**Proteome of mouse naive and peptide-activated CD8 T cells with and without MEK inhibition (rows 1–403 of 2015)**

CD8 T cells from mouse lymph nodes were profiled either naive or after 24 hours of stimulation through their antigen receptor. The activated cells came from P14 transgenic mice, whose T cell receptor recognises the GP33-41 peptide of lymphocytic choriomeningitis virus, and were stimulated with that peptide with or without PD184352. PD184352 is a selective inhibitor of MEK1/2, the kinases that activate ERK1/2, so it blocks ERK signalling downstream of the receptor. All cells were sorted to pure CD8 T cell populations before analysis.

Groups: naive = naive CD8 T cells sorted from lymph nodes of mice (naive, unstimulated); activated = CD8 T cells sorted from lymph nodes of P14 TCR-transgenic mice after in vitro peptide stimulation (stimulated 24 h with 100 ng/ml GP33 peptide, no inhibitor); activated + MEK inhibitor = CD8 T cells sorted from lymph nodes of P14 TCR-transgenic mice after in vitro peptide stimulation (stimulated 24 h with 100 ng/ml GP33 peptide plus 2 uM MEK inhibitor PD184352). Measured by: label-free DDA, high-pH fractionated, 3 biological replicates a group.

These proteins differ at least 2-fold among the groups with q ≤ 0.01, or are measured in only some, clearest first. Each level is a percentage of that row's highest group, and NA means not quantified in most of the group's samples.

symbol,accession,naive,activated,activated + MEK inhibitor
Tfrc,Q62351,<1,94,100
Ripor2,Q80U16,100,3,8
Bsg,P18572,2,100,67
Ube2n,P61089,4,99,100
Lig1,P37913,4,91,100
Ybx3,Q9JKB3,4,100,65
Rrm1,P07742,4,100,92
Mthfd2,P18155,4,100,88
Cluh,Q5SW19,5,100,76
Niban1,Q3UW53,3,100,93
Pola1,P33609,5,97,100
Ifi203,O35368,100,4,12
Znf593,Q9DB42,100,4,4
Pdcd4,Q61823,100,5,7
Mki67,E9PVX6,2,78,100
Cblb,Q3TTA7,4,100,88
Spn,P15702,100,8,6
Itgae,Q60677,100,4,5
Ubap2,Q91VX2,5,84,100
Mrpl46,Q9EQI8,4,97,100
Iigp1,Q9QZ85,2,36,100
Smc2,Q8CG48,5,100,99
Prim2,P33610,5,100,87
Hibadh,Q99L13,4,97,100
Ddx20,Q9JJY4,6,100,75
Larp4,Q8BWW4,6,100,82
Rfc2,Q9WUK4,7,100,98
Clic4,Q9QYB1,6,100,88
Rps24,P62849,5,100,96
Sp3,O70494,100,9,5
Cdc27,A2A6Q5,4,100,91
Dnaaf5,B9EJR8,4,100,47
Chd2,E9PZM4,100,5,4
Cybc1,Q3TYS2,100,7,7
Gnpnat1,Q9JK38,5,100,79
Sh2d2a,Q9QXK9,4,74,100
Sgta,Q8BJU0,3,100,88
Nufip2,Q5F2E7,4,100,78
Acaca,Q5SWU9,8,100,86
Idi1,P58044,5,100,73
Glmn,Q8BZM1,4,100,41
Tnik,P83510,100,7,9
Psmb9,P28076,100,6,5
Cnn3,Q9DAW9,5,87,100
Eno3,P21550,6,19,100
Itgb1,P09055,8,100,65
Hmgn5,Q9JL35,100,5,8
Rabgap1l,A6H6A9,8,100,76
Rps12,P63323,6,100,73
H3-3a/H3-5,P84244,100,6,2
Cpt1a,P97742,100,8,11
Atxn10,P28658,10,79,100
Sun2,Q8BJS4,100,9,14
Pde2a,Q922S4,100,7,10
Gfm1,Q8K0D5,11,100,88
Xpot,Q9CRT8,6,100,75
Ero1a,Q8R180,8,100,49
Usp38,Q8BW70,9,81,100
Gphn,Q8BUV3,10,100,89
Mecp2,Q9Z2D6,100,12,15
Evl,P70429,100,10,17
Dnmt3a,O88508,9,100,59
Dstn,Q9R0P5,7,73,100
Ktn1,Q61595,7,100,66
Smarcad1,Q04692,9,100,99
Dut,Q9CQ43,6,99,100
Cog7,Q3UM29,6,78,100
Smc4,Q8CG47,13,98,100
Nudt9,Q8BVU5,8,95,100
Orc4,O88708,10,100,85
Cars1,Q9ER72,12,100,71
Nedd4,P46935,9,100,50
Timm23,Q9WTQ8,6,74,100
Ankrd17,Q99NH0,13,100,86
Rif1,Q6PR54,11,100,92
Gsto1,O09131,6,61,100
Srsf1,Q6PDM2,100,11,8
Pisd,Q8BSF4,7,100,82
Gramd4,Q8CB44,100,10,15
Zw10,O54692,11,97,100
Ubash3b,Q8BGG7,7,100,81
Rfc3,Q8R323,11,100,99
Lasp1,Q61792,100,14,16
Icam1,P13597,12,100,77
Ltv1,Q6NSQ7,9,100,92
Aldoa,P05064,14,100,93
Psme3,P61290,10,100,85
Ecpas,Q6PDI5,14,100,86
Fkbp2,P45878,8,73,100
Cnot9,Q9JKY0,10,100,93
Skap1,Q3UUV5,100,12,14
Zcchc17,Q9ESX4,100,12,13
Dffb,O54788,100,13,9
Dhfr,P00375,4,100,95
Myo1c,Q9WTI7,10,100,79
Mkln1,O89050,11,100,97
Fxr2,Q9WVR4,13,100,63
Anxa2,P07356,12,94,100
Trip11,E9Q512,7,100,96
Gzmb,P04187,NA,100,8
Fubp3,A2AJ72,14,100,88
Arhgap17,Q3UIA2,13,75,100
Vrk3,Q8K3G5,100,14,17
Lmnb2,P21619,100,15,17
Anapc7,Q9WVM3,13,100,94
Rwdd1,Q9CQK7,10,100,95
Eef1b,O70251,10,100,85
Stk38,Q91VJ4,100,14,15
Psat1,Q99K85,15,100,78
Eif2d,Q61211,9,96,100
Mbd1,Q9Z2E2,100,11,8
Tdrp,Q8C5P7,100,12,12
Hax1,O35387,8,100,52
Hsd11b1,P50172,100,12,18
Pola2,P33611,10,94,100
Dgka,O88673,100,14,16
Neil1,Q8K4Q6,100,11,7
Sec61a1,P61620,100,22,14
Purb,O35295,100,19,14
Fabp5,Q05816,11,100,65
H1-4,P43274,100,19,8
Ckb,Q04447,8,100,86
Hmga1,P17095,100,18,16
Prkd2,Q8BZ03,100,19,11
Ascc3,E9PZJ8,14,100,85
Prkacb,P68181,100,11,16
Lrrc40,Q9CRC8,11,100,76
Zranb2,Q9R020,100,21,14
Dffa,O54786,100,8,16
Carm1,Q9WVG6,14,100,78
Ankle2,Q6P1H6,14,100,90
Lars1,Q8BMJ2,15,100,72
Pgk1,P09411,16,98,100
Gbp5,Q8CFB4,6,65,100
Hp1bp3,Q3TEA8,100,16,25
Gimap1,P70224,100,10,14
Tpm3,P21107,100,15,15
Rad18,Q9QXK2,12,100,73
Pabpc4,Q6PHQ9,10,100,94
Set,Q9EQU5,100,16,14
Ebp,P70245,100,13,20
Rela,Q04207,100,12,10
Gimap9,G3X987,100,16,17
Pole3,Q9JKP7,12,86,100
Polr1a,O35134,16,100,75
Usp36,B1AQJ2,13,100,73
Pold2,O35654,12,100,63
Xpo4,Q9ESJ0,14,100,84
Kat6a,Q8BZ21,100,16,19
Usp15,Q8R5H1,14,100,86
Srsf2,Q62093,100,14,14
Arhgap45,Q3TBD2,100,16,16
Psmc3,O88685,14,96,100
Srsf4,Q8VE97,100,12,13
Mndal,D0QMC3,100,16,30
Ecd,Q9CS74,13,100,84
Nvl,Q9DBY8,18,100,84
Tfdp1,Q08639,13,84,100
Gimap7,Q8R379,100,16,28
Memo1,Q91VH6,17,100,84
Adss2,P46664,17,75,100
Hivep3,A2A884,NA,100,13
Strap,Q9Z1Z2,19,100,88
Rfc4,Q99J62,17,98,100
Acss1,Q99NB1,100,16,23
Cep170,Q6A065,13,100,57
Psme4,Q5SSW2,10,100,79
Gcn1,E9PVA8,19,100,87
Pold3,Q9EQ28,12,94,100
Abcf2,Q99LE6,19,100,82
H1-2,P15864,100,16,15
Cope,O89079,14,100,95
Comt,O88587,10,100,87
Caprin1,Q60865,19,84,100
Coro1b,Q9WUM3,100,14,16
Naa25,Q8BWZ3,18,100,72
Cd3e,P22646,100,14,25
Lat,O54957,100,10,8
Nfkb1,P25799,16,100,38
Tecpr1,Q80VP0,100,16,19
Nomo1,Q6GQT9,15,100,90
Tpi1,P17751,18,100,94
Rps2,P25444,18,100,88
Picalm,Q7M6Y3,14,98,100
Snx9,Q91VH2,13,100,37
Cog5,Q8C0L8,9,76,100
Ipcef1,Q5DU31,100,22,15
Shmt1,P50431,16,100,55
Naa16,Q9DBB4,15,100,72
Nme2,Q01768,19,94,100
Dip2b,Q3UH60,9,89,100
Padi2,Q08642,100,18,18
Trmt1,Q3TX08,13,100,100
Hccs,P53702,17,100,95
Aars1,Q8BGQ7,19,100,71
Wdr74,Q8VCG3,17,100,62
Nt5c2,Q3V1L4,9,90,100
Atr,Q9JKK8,13,87,100
Mrpl21,Q9D1N9,16,100,98
Akap8l,Q9R0L7,100,16,20
Casp3,P70677,12,83,100
Nutf2,P61971,12,81,100
Ipo5,Q8BKC5,16,100,79
Trim5,E9PV98,100,9,26
Skic8,Q9ERF3,19,95,100
Crabp2,P22935,NA,100,14
Snrpe,P62305,100,9,10
Coil,Q5SU73,17,99,100
Ttc27,Q8CD92,12,100,40
Letmd1,Q924L1,100,15,17
Ca2,P00920,100,17,93
Ciapin1,Q8WTY4,16,100,98
Bicd2,Q921C5,17,93,100
Ripk3,Q9QZL0,18,83,100
Naa50,Q6PGB6,16,100,82
Vwa8,Q8CC88,17,68,100
Heatr3,Q8BQM4,16,100,65
Kdm3a,Q6PCM1,15,100,93
Gpi,P06745,19,92,100
Rab5b,P61021,100,19,19
Wars1,P32921,20,80,100
Polr1b,P70700,16,100,67
Rrs1,Q9CYH6,19,100,90
Hspa4l,P48722,18,78,100
Itgb7,P26011,100,15,17
Arhgap30,Q640N3,100,18,26
Cds2,Q99L43,100,19,17
Slc2a3,P32037,11,100,30
Gemin5,Q8BX17,16,100,80
Mrpl11,Q9CQF0,7,100,97
Rdh11,Q9QYF1,14,100,69
Rin3,P59729,100,19,28
Baz1a,O88379,19,100,69
Ppm1h,Q3UYC0,100,17,23
Add1,Q9QYC0,100,21,30
Ckap5,A2AGT5,20,93,100
Prep,Q9QUR6,22,100,89
Msn,P26041,100,20,28
Dap3,Q9ER88,18,100,97
Acsl4,Q9QUJ7,20,100,60
Mrpl44,Q9CY73,15,94,100
Senp7,Q8BUH8,100,18,23
Hat1,Q8BY71,17,100,79
Ifng,P01580,NA,100,14
Twf2,Q9Z0P5,100,19,25
Stx2,Q00262,100,15,21
Akap9,Q70FJ1,14,86,100
Slc7a1,Q09143,14,100,67
Drap1,Q9D6N5,100,14,18
Atp1b3,P97370,23,100,100
Fam133b,Q9CVI2,100,16,12
Pyhin1/Ifi214,Q8BV49,100,19,29
Abcb1b,P06795,19,100,83
Eif2ak2,Q03963,11,62,100
Nsun5,Q8K4F6,17,100,74
Atp5mg,Q9CPQ8,13,93,100
Arhgap4,B1AUX5,100,21,29
Dpp4,P28843,100,18,26
Ywhah,P68510,16,90,100
Fasn,P19096,19,100,68
Rras,P10833,100,17,16
Tomm22,Q9CPQ3,12,97,100
Sell,P18337,100,16,27
Sel1l,Q9Z2G6,17,85,100
Cnot2,Q8C5L3,18,100,98
Ddx28,Q9CWT6,18,100,83
Map4k2,Q61161,100,21,27
Ptpn23,Q6PB44,16,100,88
Tubb6,Q922F4,NA,100,14
Rer1,Q9CQU3,100,15,11
Nfx1,B1AY10,12,100,55
Dpf2,Q61103,100,28,19
Txndc9,Q9CQ79,17,88,100
Fam98a,Q3TJZ6,16,100,76
Ube2g1,P62254,13,100,72
Fto,Q8BGW1,18,100,81
Znf281,Q99LI5,19,78,100
Mecr,Q9DCS3,19,72,100
Rpap3,Q9D706,20,99,100
Pura,P42669,100,20,20
H1-5,P43276,100,21,21
Utrn,E9Q6R7,21,76,100
Tnfrsf4,P47741,NA,100,13
Timeless,Q9R1X4,10,100,59
Pcif1,P59114,100,24,20
Ganc,Q8BVW0,100,12,13
Slfn5,Q8CBA2,100,20,16
Cd84,Q18PI6,100,24,17
Anp32a,O35381,100,24,20
Lsm8,Q6ZWM4,100,21,14
Oga,Q9EQQ9,18,80,100
Rasgrp2,Q9QUG9,100,17,16
Mettl1,Q9Z120,100,32,15
Man1a1,P45700,20,76,100
Satb1,Q60611,21,57,100
Pgam1,Q9DBJ1,21,99,100
Plekho2,Q8K124,100,13,23
Ddx24,Q9ESV0,20,100,84
Nap1l1,P28656,20,100,93
Mmtag2,Q99LX5,100,19,23
Nop2,Q922K7,21,100,78
Vim,P20152,100,19,21
Tpt1,P63028,13,100,82
Pold1,P52431,21,100,64
Serpinb9,O08797,17,100,31
Psmc2,P46471,23,100,89
RtcA,Q9D7H3,100,26,17
Arhgap15,Q811M1,100,22,32
Plscr1,Q9JJ00,NA,100,15
Ppp1cb,P62141,12,100,56
Jak3,Q62137,14,69,100
Nampt,Q99KQ4,23,89,100
Rps21,Q9CQR2,15,100,75
Srp14,P16254,23,91,100
Trmu,Q9DAT5,16,100,100
Orc5,Q9WUV0,12,100,70
Eif1,P48024,12,100,94
Rps29,P62274,16,100,84
Hist1h2bp,Q8CGP2,100,13,19
Eif4a3,Q91VC3,100,21,19
Atad2,Q8CDM1,21,100,95
Polr1c,P52432,21,100,81
Leng1,Q9DB98,100,33,18
Cstf2t,Q8C7E9,17,77,100
Nudt5,Q9JKX6,20,95,100
Endog,O08600,17,90,100
Prmt7,Q922X9,13,100,69
Snrnp70,Q62376,100,18,18
Arfip1,G5E8V9,18,98,100
Sod1,P08228,100,20,18
Mthfd1,Q922D8,26,100,93
Ephx1,Q9D379,100,20,30
Prrc2a,Q7TSC1,22,100,94
Srp9,P49962,12,100,97
Alcam,Q61490,NA,100,20
Cnp,P16330,100,21,31
Cd3d,P04235,100,16,20
Lztfl1,Q9JHQ5,13,61,100
Srpra,Q9DBG7,20,100,73
Mllt3,A2AM29,100,17,30
Uap1,Q91YN5,20,100,90
Pitpnm1,O35954,100,25,23
Hbs1l,Q69ZS7,22,100,99
Arl6ip4,Q9JM93,100,23,20
Ist1,Q9CX00,21,83,100
E2f4,Q8R0K9,17,100,72
Aimp1,P31230,23,100,88
Uba7,Q9DBK7,100,22,35
Rhoa,Q9QUI0,100,24,23
Pus10,Q9D3U0,23,100,77
Pqbp1,Q91VJ5,100,26,19
Akt1,P31750,12,100,91
Cdkal1,Q91WE6,22,100,70
Pdia6,Q922R8,19,100,87
Arhgap9,Q8QZW8,100,15,18
Parg,O88622,18,90,100
Eif4e,P63073,23,100,90
Crlf3,Q9Z2L7,100,20,17
Kpna6,O35345,20,100,88
Nhp2,Q9CRB2,100,22,22
Txn2,P97493,16,77,100
Vav3,Q9R0C8,NA,19,100
Edf1,Q9JMG1,20,100,89
Nfatc1,O88942,23,100,82
Larp1,Q6ZQ58,24,100,83
Ttf1,Q62187,100,25,23
P01851,P01851,100,23,17
Cbfb,Q08024,100,25,23
Hm13,Q9D8V0,100,21,24
Nln,Q91YP2,23,86,100
Eps15,P42567,24,87,100
Dctn2,Q99KJ8,20,84,100
Oat,P29758,21,100,76
Bin2,D3Z6Q9,100,25,29
Rfc5,Q9D0F6,24,88,100
Taf7,Q9R1C0,100,21,24
Ogt,Q8CGY8,23,100,83
Itpr3,P70227,100,31,25
Pecam1,Q08481,100,10,23
Impdh1,P50096,24,100,82
Rpf2,Q9JJ80,26,100,82
Ipo11,Q8K2V6,19,100,92
Pacsin1,Q61644,100,25,37
Lsp1,P19973,100,24,32
Sgsh,Q9EQ08,100,25,20
Snu13,Q9D0T1,15,100,95
Ttc5,Q99LG4,20,66,100
Pdcd5,P56812,10,89,100
Abcc1,O35379,14,100,87
Ttc39b,Q8BYY4,13,100,51
Ywhaq,P68254,20,92,100
Hmg20a,Q9DC33,100,17,18
Jmjd1c,Q69ZK6,21,100,81
Eif4a2,P10630,100,21,24
Iap,P03975,11,100,89
Pik3r1,P26450,100,26,36
Mtmr6,Q8VE11,21,90,100
Il6st,Q00560,87,18,100
Atxn3,Q9CVD2,19,65,100
Ankrd28,Q505D1,19,100,67
Ankhd1,E9PUR0,24,91,100
Pitpnb,P53811,24,100,77
Uba6,Q8C7R4,28,100,97

Proteins of growth and proliferation, including the transferrin receptor Tfrc, ribonucleotide reductase Rrm1, the one-carbon enzyme Mthfd2, Ki-67 and DNA replication factors such as Lig1, Pola1, Prim2 and Rfc2, rise sharply on activation and stay high when MEK is inhibited. This fits the view that ERK is not the main driver of the growth program. Quiescence-associated proteins such as Ripor2, Pdcd4 and Itgae peak in naive cells, which were taken from separate male mice without the P14 receptor and prepared separately, so small naive-versus-activated differences may partly reflect that.